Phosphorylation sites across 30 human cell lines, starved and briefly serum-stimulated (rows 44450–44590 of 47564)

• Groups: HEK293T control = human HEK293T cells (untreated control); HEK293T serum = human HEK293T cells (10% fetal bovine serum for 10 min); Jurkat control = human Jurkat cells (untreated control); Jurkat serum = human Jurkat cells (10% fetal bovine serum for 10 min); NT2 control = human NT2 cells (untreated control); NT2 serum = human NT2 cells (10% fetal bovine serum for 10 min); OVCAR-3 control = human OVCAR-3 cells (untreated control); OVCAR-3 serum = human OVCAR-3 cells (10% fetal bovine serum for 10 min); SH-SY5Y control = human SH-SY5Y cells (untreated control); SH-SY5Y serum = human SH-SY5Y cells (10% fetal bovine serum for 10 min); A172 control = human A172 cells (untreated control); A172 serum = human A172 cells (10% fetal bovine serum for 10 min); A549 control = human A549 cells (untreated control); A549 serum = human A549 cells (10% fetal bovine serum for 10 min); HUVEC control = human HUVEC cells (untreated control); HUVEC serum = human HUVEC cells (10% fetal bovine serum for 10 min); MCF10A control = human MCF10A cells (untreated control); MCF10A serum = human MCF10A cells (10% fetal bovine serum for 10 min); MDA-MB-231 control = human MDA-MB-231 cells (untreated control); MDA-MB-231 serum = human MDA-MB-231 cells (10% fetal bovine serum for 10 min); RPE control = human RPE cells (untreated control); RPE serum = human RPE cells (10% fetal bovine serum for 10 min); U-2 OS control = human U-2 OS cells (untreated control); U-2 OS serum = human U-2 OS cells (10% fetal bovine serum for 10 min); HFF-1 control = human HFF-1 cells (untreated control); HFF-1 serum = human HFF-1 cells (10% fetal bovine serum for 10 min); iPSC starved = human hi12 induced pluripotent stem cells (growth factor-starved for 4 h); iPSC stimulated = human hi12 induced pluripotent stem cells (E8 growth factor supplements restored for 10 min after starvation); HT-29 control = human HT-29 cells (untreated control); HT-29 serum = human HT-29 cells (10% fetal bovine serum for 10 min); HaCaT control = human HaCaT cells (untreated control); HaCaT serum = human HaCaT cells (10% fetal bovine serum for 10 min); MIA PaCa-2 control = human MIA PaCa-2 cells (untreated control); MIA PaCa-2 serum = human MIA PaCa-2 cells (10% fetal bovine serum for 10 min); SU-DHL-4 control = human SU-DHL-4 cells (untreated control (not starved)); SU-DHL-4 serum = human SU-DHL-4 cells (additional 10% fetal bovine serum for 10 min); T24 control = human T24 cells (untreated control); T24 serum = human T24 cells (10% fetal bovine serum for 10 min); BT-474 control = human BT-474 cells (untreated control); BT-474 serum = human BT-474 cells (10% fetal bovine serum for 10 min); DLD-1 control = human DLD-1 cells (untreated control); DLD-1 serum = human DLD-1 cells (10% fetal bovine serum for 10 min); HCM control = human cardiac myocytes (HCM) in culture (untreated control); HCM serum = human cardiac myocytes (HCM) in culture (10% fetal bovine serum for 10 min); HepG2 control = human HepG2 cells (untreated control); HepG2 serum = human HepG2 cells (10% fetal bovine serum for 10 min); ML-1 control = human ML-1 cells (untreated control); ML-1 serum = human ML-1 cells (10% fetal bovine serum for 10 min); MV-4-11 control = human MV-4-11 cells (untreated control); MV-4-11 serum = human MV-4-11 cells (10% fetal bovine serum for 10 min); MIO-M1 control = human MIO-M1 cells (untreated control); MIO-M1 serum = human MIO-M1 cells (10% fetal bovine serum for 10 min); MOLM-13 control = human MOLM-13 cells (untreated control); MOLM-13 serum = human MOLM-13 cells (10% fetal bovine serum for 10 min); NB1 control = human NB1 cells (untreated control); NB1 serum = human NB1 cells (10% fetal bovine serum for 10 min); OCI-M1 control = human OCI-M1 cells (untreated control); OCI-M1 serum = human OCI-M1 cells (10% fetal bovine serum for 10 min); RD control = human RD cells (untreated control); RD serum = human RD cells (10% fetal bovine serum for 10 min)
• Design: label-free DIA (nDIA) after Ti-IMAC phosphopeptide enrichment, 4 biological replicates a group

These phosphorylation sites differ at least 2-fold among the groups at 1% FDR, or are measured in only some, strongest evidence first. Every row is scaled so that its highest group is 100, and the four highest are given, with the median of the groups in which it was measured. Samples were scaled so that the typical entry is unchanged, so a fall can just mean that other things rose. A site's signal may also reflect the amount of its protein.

• RASA3 Y27 Ras GTPase-activating protein 3 [Q14644]  T24 serum (100), T24 control (8)
• MTA1 T308 Metastasis-associated protein MTA1 [Q13330]  SU-DHL-4 control (100), SU-DHL-4 serum (45), HepG2 serum (26), HepG2 control (22), median of 6 (22)
• EIF4A1 T242 Eukaryotic initiation factor 4A-I [P60842]  OCI-M1 serum (100), OCI-M1 control (92), SU-DHL-4 control (46), SU-DHL-4 serum (33), median of 10 (28)
• VWA5A S634 von Willebrand factor A domain-containing protein 5A [O00534]  ML-1 serum (100), HCM serum (81), MCF10A serum (43), iPSC starved (39), median of 8 (25)
• CHAF1A S803 Chromatin assembly factor 1 subunit A [Q13111]  MOLM-13 control (100), MOLM-13 serum (93), SU-DHL-4 control (54), SU-DHL-4 serum (50), median of 10 (45)
• CRACDL T720 CRACD-like protein [Q6NV74]  BT-474 control (100), BT-474 serum (12)
• ZNF521 S90 Zinc finger protein 521 [Q96K83]  Jurkat serum (100), MOLM-13 serum (79), OCI-M1 serum (64), OCI-M1 control (58), median of 8 (57)
• DNPEP S393 Aspartyl aminopeptidase [Q9ULA0]  HT-29 control (100), HT-29 serum (98), DLD-1 control (71), MCF10A control (25), median of 6 (25)
• NAV1 T1876 Neuron navigator 1 [Q8NEY1]  HUVEC control (100), HUVEC serum (9)
• ECD T166 Protein ecdysoneless homolog [O95905]  MOLM-13 control (100), DLD-1 control (93), iPSC stimulated (82), DLD-1 serum (68), median of 6 (68)
• PTPRU T888 Receptor-type tyrosine-protein phosphatase U [Q92729]  T24 control (100), iPSC stimulated (60), T24 serum (34), iPSC starved (7)
• EHBP1L1 S245 EH domain-binding protein 1-like protein 1 [Q8N3D4]  HaCaT control (100), MDA-MB-231 serum (65), MDA-MB-231 control (49), HaCaT serum (13)
• EIF2AK4 T904 eIF-2-alpha kinase GCN2 [Q9P2K8]  A549 serum (100), MIA PaCa-2 serum (13), A549 control (9), MIA PaCa-2 control (8)
• FYB1 S329 FYN-binding protein 1 [O15117]  OCI-M1 control (100), OCI-M1 serum (82), MOLM-13 control (56), HaCaT control (53), median of 8 (47)
• AGPS T370 Alkyldihydroxyacetonephosphate synthase, peroxisomal [O00116]  SU-DHL-4 control (100), SU-DHL-4 serum (7)
• FAM219A S131 Protein FAM219A [Q8IW50]  HUVEC serum (100), SH-SY5Y control (93), HUVEC control (90), SH-SY5Y serum (87), median of 8 (72)
• ACAT2 S5 Acetyl-CoA acetyltransferase, cytosolic [Q9BWD1]  HepG2 control (100), HepG2 serum (87), RD control (14), RD serum (13)
• RPS10 Y82 Small ribosomal subunit protein eS10 [P46783]  MOLM-13 serum (100), MOLM-13 control (92), MV-4-11 serum (26), MV-4-11 control (16)
• SGSM2 S633 Small G protein signaling modulator 2 [O43147]  MDA-MB-231 serum (100), RPE serum (85), MDA-MB-231 control (41), RPE control (7)
• CENPF T1685 Centromere protein F [P49454]  BT-474 control (100), BT-474 serum (10)
• SALL4 S307 Sal-like protein 4 [Q9UJQ4]  iPSC stimulated (100), iPSC starved (75), NT2 control (20), NT2 serum (19)
• BMP2K T1007 BMP-2-inducible protein kinase [Q9NSY1]  HCM control (100), HCM serum (88), MDA-MB-231 control (54), MDA-MB-231 serum (18)
• SPAG9 S815 C-Jun-amino-terminal kinase-interacting protein 4 [O60271]  OVCAR-3 serum (100), MIA PaCa-2 control (79), MIA PaCa-2 serum (68), OVCAR-3 control (9)
• ARHGAP22 S25 Rho GTPase-activating protein 22 [Q7Z5H3]  RPE control (100), HCM control (59), HCM serum (27), HUVEC control (26), median of 6 (26)
• AKAP11 S1139 A-kinase anchor protein 11 [Q9UKA4]  RPE serum (100), RPE control (12)
• CARMIL1 S976 F-actin-uncapping protein LRRC16A [Q5VZK9]  RPE control (100), RPE serum (40), OVCAR-3 serum (20), OVCAR-3 control (14)
• ZNF646 S38 Zinc finger protein 646 [O15015]  MV-4-11 serum (100), MV-4-11 control (78), iPSC stimulated (43), MDA-MB-231 serum (35), median of 6 (35)
• IFNGR1 Y479 Interferon gamma receptor 1 [P15260]  MCF10A serum (100), MOLM-13 serum (25), MOLM-13 control (24), MCF10A control (10)
• CDK12 S423 Cyclin-dependent kinase 12 [Q9NYV4]  HEK293T control (100), RPE control (84), HEK293T serum (78), MDA-MB-231 serum (75), median of 28 (56)
• RPL31 T59 Large ribosomal subunit protein eL31 [P62899]  Jurkat control (100), Jurkat serum (12)
• DNMBP Y515 Dynamin-binding protein [Q6XZF7]  SU-DHL-4 control (100), SU-DHL-4 serum (56), A172 serum (49), A172 control (41), median of 6 (41)
• PCBP1 S323 Poly(rC)-binding protein 1 [Q15365]  DLD-1 control (100), DLD-1 serum (7)
• ANKRD50 S1245 Ankyrin repeat domain-containing protein 50 [Q9ULJ7]  MIO-M1 control (100), HUVEC serum (37), HUVEC control (31), MIO-M1 serum (7)
• KIF4A S1186 Chromosome-associated kinesin KIF4A [O95239]  SH-SY5Y serum (100), iPSC starved (94), RD serum (71), OVCAR-3 control (65), median of 20 (45)
• SF3A1 Y44 Splicing factor 3A subunit 1 [Q15459]  U-2 OS serum (100), U-2 OS control (92), SU-DHL-4 serum (57), A549 serum (56), median of 8 (53)
• FAM13A S527 Protein FAM13A [O94988]  OVCAR-3 control (100), RD serum (54), RD control (45), OVCAR-3 serum (35), median of 8 (22)
• RBCK1 Y330 RanBP-type and C3HC4-type zinc finger-containing protein 1 [Q9BYM8]  MCF10A serum (100), MV-4-11 control (22), MCF10A control (15), MV-4-11 serum (12)
• RPTOR S719 Regulatory-associated protein of mTOR [Q8N122]  MCF10A serum (100), ML-1 serum (62), MCF10A control (27), ML-1 control (8)
• AKAP13 S2479 A-kinase anchor protein 13 [Q12802]  HaCaT control (100), HaCaT serum (70), HT-29 serum (24), OVCAR-3 control (21), median of 6 (21)
• ZNF397 S182 Zinc finger protein 397 [Q8NF99]  Jurkat control (100), A172 serum (47), MOLM-13 control (40), MV-4-11 serum (39), median of 16 (19)
• WDTC1 S662 WD and tetratricopeptide repeats protein 1 [Q8N5D0]  OCI-M1 serum (100), OCI-M1 control (87), RD control (77), RD serum (14)
• PSMA1 S54 Proteasome subunit alpha type-1 [P25786]  SU-DHL-4 control (100), SH-SY5Y control (75), SH-SY5Y serum (63), SU-DHL-4 serum (8)
• FANCA S1449 Fanconi anemia group A protein [O15360]  A549 serum (100), NT2 serum (97), U-2 OS serum (69), U-2 OS control (66), median of 22 (38)
• RPAP3 S348 RNA polymerase II-associated protein 3 [Q9H6T3]  Jurkat control (100), Jurkat serum (10)
• PSPC1 S499 Paraspeckle component 1 [Q8WXF1]  iPSC starved (100), iPSC stimulated (93), MCF10A serum (41), MCF10A control (27), median of 6 (27)
• AHNAK S4325 Neuroblast differentiation-associated protein AHNAK [Q09666]  HFF-1 serum (100), HFF-1 control (81), MIO-M1 serum (59), OVCAR-3 control (33), median of 8 (33)
• TMEM198 S320 Transmembrane protein 198 [Q66K66]  HepG2 serum (100), HepG2 control (85), NB1 serum (63), NB1 control (46), median of 6 (46)
• DDX18 S44 ATP-dependent RNA helicase DDX18 [Q9NVP1]  iPSC stimulated (100), iPSC starved (8)
• PLIN3 S378 Perilipin-3 [O60664]  MCF10A serum (100), MCF10A control (87), NB1 control (39), NB1 serum (12)
• WDR62 S1248 WD repeat-containing protein 62 [O43379]  MIA PaCa-2 control (100), MDA-MB-231 serum (97), MDA-MB-231 control (38), SU-DHL-4 serum (28), median of 8 (21)
• NCOR1 S1857 Nuclear receptor corepressor 1 [O75376]  NB1 control (100), NB1 serum (34), BT-474 serum (13), BT-474 control (13)
• ADGRG1 S201 Adhesion G-protein coupled receptor G1 [Q9Y653]  ML-1 control (100), ML-1 serum (86), T24 control (84), T24 serum (38), median of 6 (38)
• PKP2 S307 Plakophilin-2 [Q99959]  HaCaT serum (100), HaCaT control (23), MCF10A serum (12), DLD-1 serum (11), median of 6 (11)
• BCLAF1 S300 Bcl-2-associated transcription factor 1 [Q9NYF8]  Jurkat serum (100), OVCAR-3 control (52), HEK293T serum (52), Jurkat control (50), median of 8 (35)
• EPS8L3 S201 Epidermal growth factor receptor kinase substrate 8-like protein 3 [Q8TE67]  DLD-1 control (100), HT-29 control (75), HT-29 serum (58), DLD-1 serum (37), median of 6 (37)
• IARS2 S46 Isoleucine--tRNA ligase, mitochondrial [Q9NSE4]  HEK293T serum (100), HEK293T control (72), ML-1 serum (18), ML-1 control (17)
• AKAP12 T642 A-kinase anchor protein 12 [Q02952]  HCM control (100), HCM serum (54), HUVEC serum (49), HFF-1 serum (42), median of 6 (42)
• KMT2C S857 Histone-lysine N-methyltransferase 2C [Q8NEZ4]  MOLM-13 control (100), SU-DHL-4 serum (56), SU-DHL-4 control (52), MOLM-13 serum (12), median of 6 (12)
• EEIG2 T274 EEIG family member 2 [Q5T8I3]  MV-4-11 serum (100), MV-4-11 control (7)
• SLITRK5 S846 SLIT and NTRK-like protein 5 [O94991]  OVCAR-3 serum (100), OVCAR-3 control (32), NT2 serum (19), NT2 control (15)
• PLCD1 S179 1-phosphatidylinositol 4,5-bisphosphate phosphodiesterase delta-1 [P51178]  HepG2 serum (100), HepG2 control (88), MIO-M1 control (52), MIO-M1 serum (15)
• CNTROB S787 Centrobin [Q8N137]  MOLM-13 control (100), MOLM-13 serum (10)
• UBN2 T1047 and/or S1054 Ubinuclein-2 [Q6ZU65]  NB1 control (100), NB1 serum (85), RD control (81), RD serum (74), median of 12 (58)
• UIMC1 S168 BRCA1-A complex subunit RAP80 [Q96RL1]  NT2 serum (100), iPSC stimulated (29), NT2 control (28), iPSC starved (8)
• HNRNPL S291 Heterogeneous nuclear ribonucleoprotein L [P14866]  OCI-M1 control (100), Jurkat serum (89), OCI-M1 serum (79), Jurkat control (59), median of 12 (51)
• IK S417 Protein Red [Q13123]  MV-4-11 control (100), MV-4-11 serum (99), RPE serum (46), SU-DHL-4 serum (32), median of 6 (32)
• DDX41 S405 Probable ATP-dependent RNA helicase DDX41 [Q9UJV9]  SU-DHL-4 control (100), SU-DHL-4 serum (67), OCI-M1 control (57), MOLM-13 serum (51), median of 12 (37)
• UNKL S496 Putative E3 ubiquitin-protein ligase UNKL [Q9H9P5]  U-2 OS control (100), U-2 OS serum (7)
• PPP1R14A S130 Protein phosphatase 1 regulatory subunit 14A [Q96A00]  HEK293T control (100), HEK293T serum (49), NT2 control (27), NT2 serum (23), median of 6 (23)
• TNKS1BP1 S1709 182 kDa tankyrase-1-binding protein [Q9C0C2]  U-2 OS serum (100), U-2 OS control (8)
• RAI1 S106 Retinoic acid-induced protein 1 [Q7Z5J4]  OVCAR-3 control (100), OVCAR-3 serum (28), SH-SY5Y serum (11), SH-SY5Y control (10)
• LARS1 T726 Leucine--tRNA ligase, cytoplasmic [Q9P2J5]  MOLM-13 control (100), MOLM-13 serum (7)
• EP400 S323 E1A-binding protein p400 [Q96L91]  HFF-1 serum (100), HFF-1 control (10)
• SCAF8 S779 SR-related and CTD-associated factor 8 [Q9UPN6]  MV-4-11 control (100), SU-DHL-4 serum (49), MV-4-11 serum (45), SU-DHL-4 control (9)
• PDLIM4 S87 PDZ and LIM domain protein 4 [P50479]  HUVEC serum (100), ML-1 control (94), HUVEC control (79), U-2 OS control (37), median of 6 (37)
• EIF4G3 Y1427 Eukaryotic translation initiation factor 4 gamma 3 [O43432]  NB1 control (100), NB1 serum (87), HCM serum (28), HCM control (13)
• INSYN2B S17 Protein INSYN2B [A6NMK8]  A172 serum (100), MIO-M1 serum (79), HCM serum (57), A172 control (48), median of 16 (30)
• NOP58 T435 Nucleolar protein 58 [Q9Y2X3]  MOLM-13 serum (100), MOLM-13 control (61), SU-DHL-4 control (43), iPSC starved (27), median of 6 (27)
• PSPC1 T140 Paraspeckle component 1 [Q8WXF1]  SU-DHL-4 control (100), SU-DHL-4 serum (98), MOLM-13 control (79), MOLM-13 serum (69), median of 8 (50)
• C2CD3 S303 C2 domain-containing protein 3 [Q4AC94]  MCF10A control (100), MCF10A serum (79), SH-SY5Y serum (38), SH-SY5Y control (38), median of 6 (38)
• SSRP1 S444 FACT complex subunit SSRP1 [Q08945]  OVCAR-3 serum (100), Jurkat control (14), OVCAR-3 control (12), Jurkat serum (8)
• SH2D3C S479 SH2 domain-containing protein 3C [Q8N5H7]  HUVEC control (100), HUVEC serum (49), MOLM-13 serum (26), NB1 control (20), median of 6 (20)
• BCL6 Y469 B-cell lymphoma 6 protein [P41182]  RPE serum (100), RPE control (100), OVCAR-3 control (92), HFF-1 serum (50), median of 8 (21)
• ZNF462 S1753 Zinc finger protein 462 [Q96JM2]  ML-1 serum (100), SH-SY5Y control (77), SH-SY5Y serum (62), ML-1 control (42), median of 8 (38)
• PIK3C3 S282 Phosphatidylinositol 3-kinase catalytic subunit type 3 [Q8NEB9]  MOLM-13 control (100), MOLM-13 serum (46), NT2 control (9), NT2 serum (9)
• PRDX1 T90 Peroxiredoxin-1 [Q06830]  Jurkat control (100), Jurkat serum (82), MOLM-13 serum (15), MOLM-13 control (14), median of 6 (14)
• RAPGEF2 T602 Rap guanine nucleotide exchange factor 2 [Q9Y4G8]  OCI-M1 serum (100), OCI-M1 control (57), HUVEC serum (39), HUVEC control (9)
• GTF2E2 S178 Transcription initiation factor IIE subunit beta [P29084]  RD control (100), RD serum (60), NT2 serum (50), U-2 OS serum (41), median of 14 (25)
• DGCR8 S109 Microprocessor complex subunit DGCR8 [Q8WYQ5]  OCI-M1 serum (100), OCI-M1 control (75), T24 control (51), HEK293T control (35), median of 6 (35)
• SETD5 T579 Histone-lysine N-methyltransferase SETD5 [Q9C0A6]  OCI-M1 control (100), MIO-M1 serum (18), NT2 serum (13), NT2 control (12), median of 6 (12)
• PRKD2 T412 Serine/threonine-protein kinase D2 [Q9BZL6]  MV-4-11 control (100), MV-4-11 serum (73), SU-DHL-4 control (55), SU-DHL-4 serum (51), median of 8 (27)
• ARHGEF11 S13 Rho guanine nucleotide exchange factor 11 [O15085]  A549 control (100), A549 serum (8)
• ATXN3 S256 Ataxin-3 [P54252]  MCF10A serum (100), HFF-1 serum (78), SU-DHL-4 serum (52), NT2 control (49), median of 16 (19)
• DLC1 S648 Rho GTPase-activating protein 7 [Q96QB1]  RPE control (100), RPE serum (51), HUVEC control (45), HUVEC serum (24)
• ASF1A S187 Histone chaperone ASF1A [Q9Y294]  MV-4-11 serum (100), MV-4-11 control (7)
• SRSF2 S220 Serine/arginine-rich splicing factor 2 [Q01130]  SU-DHL-4 serum (100), SU-DHL-4 control (10)
• KIAA1217 S526 Sickle tail protein homolog [Q5T5P2]  MCF10A control (100), MCF10A serum (28), HT-29 control (15), HT-29 serum (7)
• MYH10 S1312 Myosin-10 [P35580]  OCI-M1 serum (100), OCI-M1 control (8)
• PEAK1 T58 Inactive tyrosine-protein kinase PEAK1 [Q9H792]  OVCAR-3 control (100), HUVEC control (97), OVCAR-3 serum (62), HUVEC serum (7)
• TYMS S120 Thymidylate synthase [P04818]  MOLM-13 control (100), MOLM-13 serum (83), MV-4-11 control (73), MV-4-11 serum (7)
• VIPAS39 S156 Spermatogenesis-defective protein 39 homolog [Q9H9C1]  A549 serum (100), OCI-M1 control (78), OCI-M1 serum (75), A549 control (31), median of 10 (28)
• SRPRB T214 Signal recognition particle receptor subunit beta [Q9Y5M8]  SU-DHL-4 serum (100), SU-DHL-4 control (97), U-2 OS control (22), U-2 OS serum (21)
• CHRM3 S366 Muscarinic acetylcholine receptor M3 [P20309]  OVCAR-3 control (100), ML-1 control (54), OVCAR-3 serum (42), ML-1 serum (22), median of 6 (22)
• ZNF609 T346 Zinc finger protein 609 [O15014]  MDA-MB-231 control (100), MDA-MB-231 serum (11)
• NUCB1 S320 Nucleobindin-1 [Q02818]  HCM control (100), HCM serum (81), RPE serum (28), RPE control (21), median of 8 (19)
• ZMYM6 S891 Zinc finger MYM-type protein 6 [O95789]  DLD-1 serum (100), DLD-1 control (75), HEK293T serum (29), HEK293T control (15)
• ADAMTSL1 S973 ADAMTS-like protein 1 [Q8N6G6]  RPE control (100), RPE serum (55), HUVEC control (26), HUVEC serum (14)
• CEP170 S1216 Centrosomal protein of 170 kDa [Q5SW79]  HCM control (100), HCM serum (13)
• MICAL3 T797 [F-actin]-monooxygenase MICAL3 [Q7RTP6]  HCM serum (100), MIO-M1 control (87), ML-1 control (60), MIO-M1 serum (58), median of 8 (38)
• EIF4E2 S77 Eukaryotic translation initiation factor 4E type 2 [O60573]  HCM serum (100), HCM control (38), HT-29 serum (21), HT-29 control (10)
• TICRR S1009 Treslin [Q7Z2Z1]  iPSC starved (100), iPSC stimulated (86), HaCaT control (42), HaCaT serum (36), median of 6 (36)
• ZYX Y316 Zyxin [Q15942]  HUVEC control (100), OVCAR-3 serum (87), HUVEC serum (79), OVCAR-3 control (57), median of 6 (57)
• ASAP2 S290 Arf-GAP with SH3 domain, ANK repeat and PH domain-containing protein 2 [O43150]  HUVEC serum (100), OVCAR-3 control (98), HUVEC control (94), OVCAR-3 serum (8)
• AEBP2 S238 Zinc finger protein AEBP2 [Q6ZN18]  NT2 serum (100), Jurkat serum (68), MOLM-13 control (18), MOLM-13 serum (13), median of 6 (13)
• LAD1 S242 Ladinin-1 [O00515]  MCF10A control (100), HaCaT control (55), MCF10A serum (54), HT-29 control (53), median of 10 (31)
• EIF4B Y211 Eukaryotic translation initiation factor 4B [P23588]  SU-DHL-4 serum (100), HCM serum (37), A549 control (23), A549 serum (17), median of 6 (17)
• TSC22D2 T207 TSC22 domain family protein 2 [O75157]  MIA PaCa-2 serum (100), MIA PaCa-2 control (96), HaCaT control (73), HaCaT serum (72), median of 10 (30)
• HSD17B7 S337 3-keto-steroid reductase/17-beta-hydroxysteroid dehydrogenase 7 [P56937]  Jurkat control (100), MCF10A control (99), HepG2 control (94), Jurkat serum (93), median of 16 (54)
• CCDC88C S1510 Protein Daple [Q9P219]  NB1 serum (100), NB1 control (67), BT-474 serum (55), iPSC starved (35), median of 6 (35)
• MYO18B T136 Unconventional myosin-XVIIIb [Q8IUG5]  U-2 OS control (100), U-2 OS serum (11)
• TAF3 S498 Transcription initiation factor TFIID subunit 3 [Q5VWG9]  Jurkat serum (100), Jurkat control (96), MOLM-13 control (95), MOLM-13 serum (55), median of 6 (55)
• FLG S2777 Filaggrin [P20930]  OVCAR-3 control (100), OVCAR-3 serum (96), HaCaT control (19), HaCaT serum (18)
• SPAG5 T541 Sperm-associated antigen 5 [Q96R06]  OVCAR-3 serum (100), OVCAR-3 control (10)
• MN1 S919 Transcriptional activator MN1 [Q10571]  RPE serum (100), RPE control (82), U-2 OS control (32), U-2 OS serum (21)
• NIPBL S525 Nipped-B-like protein [Q6KC79]  SU-DHL-4 serum (100), SU-DHL-4 control (57), SH-SY5Y control (40), BT-474 serum (21), median of 6 (21)
• CTNNB1 T556 Catenin beta-1 [P35222]  HUVEC serum (100), HUVEC control (93), A172 control (13), A172 serum (11)
• TMEM179 S220 Transmembrane protein 179 [Q6ZVK1]  NB1 serum (100), NB1 control (77), NT2 control (30), NT2 serum (22)
• SNW1 S83 SNW domain-containing protein 1 [Q13573]  SU-DHL-4 serum (100), MDA-MB-231 serum (90), RD serum (65), RD control (63), median of 6 (63)
• PRAG1 S737 Inactive tyrosine-protein kinase PRAG1 [Q86YV5]  HepG2 control (100), MIO-M1 control (26), MIO-M1 serum (18), HepG2 serum (7)
• MAPKBP1 S1286 Mitogen-activated protein kinase-binding protein 1 [O60336]  RPE serum (100), RPE control (69), A172 serum (19), A172 control (9)
• AKNA T158 Microtubule organization protein AKNA [Q7Z591]  MOLM-13 serum (100), MOLM-13 control (98), ML-1 serum (18), ML-1 control (11)
• STAG1 S756 Cohesin subunit SA-1 [Q8WVM7]  OCI-M1 control (100), OCI-M1 serum (9)
• SLC26A2 S25 Sulfate transporter [P50443]  ML-1 control (100), ML-1 serum (40), A172 control (24), Jurkat control (24), median of 6 (24)
• NCOA1 S700 Nuclear receptor coactivator 1 [Q15788]  MV-4-11 serum (100), HepG2 serum (74), MIO-M1 serum (47), MIO-M1 control (31), median of 6 (31)
• SREK1 S174 Splicing regulatory glutamine/lysine-rich protein 1 [Q8WXA9]  MCF10A control (100), MCF10A serum (84), HEK293T control (69), HEK293T serum (8)
• MATR3 Y243 Matrin-3 [P43243]  MV-4-11 serum (100), MV-4-11 control (82), HaCaT control (35), HaCaT serum (8)
• OTUD5 S425 OTU domain-containing protein 5 [Q96G74]  MCF10A serum (100), MCF10A control (10)
• PRKDC S1079 DNA-dependent protein kinase catalytic subunit [P78527]  MOLM-13 serum (100), MOLM-13 control (87), SU-DHL-4 control (83), SU-DHL-4 serum (54), median of 8 (49)
• CCNB2 T285 G2/mitotic-specific cyclin-B2 [O95067]  SH-SY5Y control (100), OVCAR-3 serum (50), OVCAR-3 control (46), SH-SY5Y serum (34), median of 6 (34)
• ARFGEF2 S700 Brefeldin A-inhibited guanine nucleotide-exchange protein 2 [Q9Y6D5]  HepG2 control (100), HepG2 serum (87), BT-474 serum (69), BT-474 control (60), median of 8 (58)
• ERBB4 Y733 Receptor tyrosine-protein kinase erbB-4 [Q15303]  MDA-MB-231 serum (100), OVCAR-3 serum (55), RD control (55), RPE serum (50), median of 10 (26)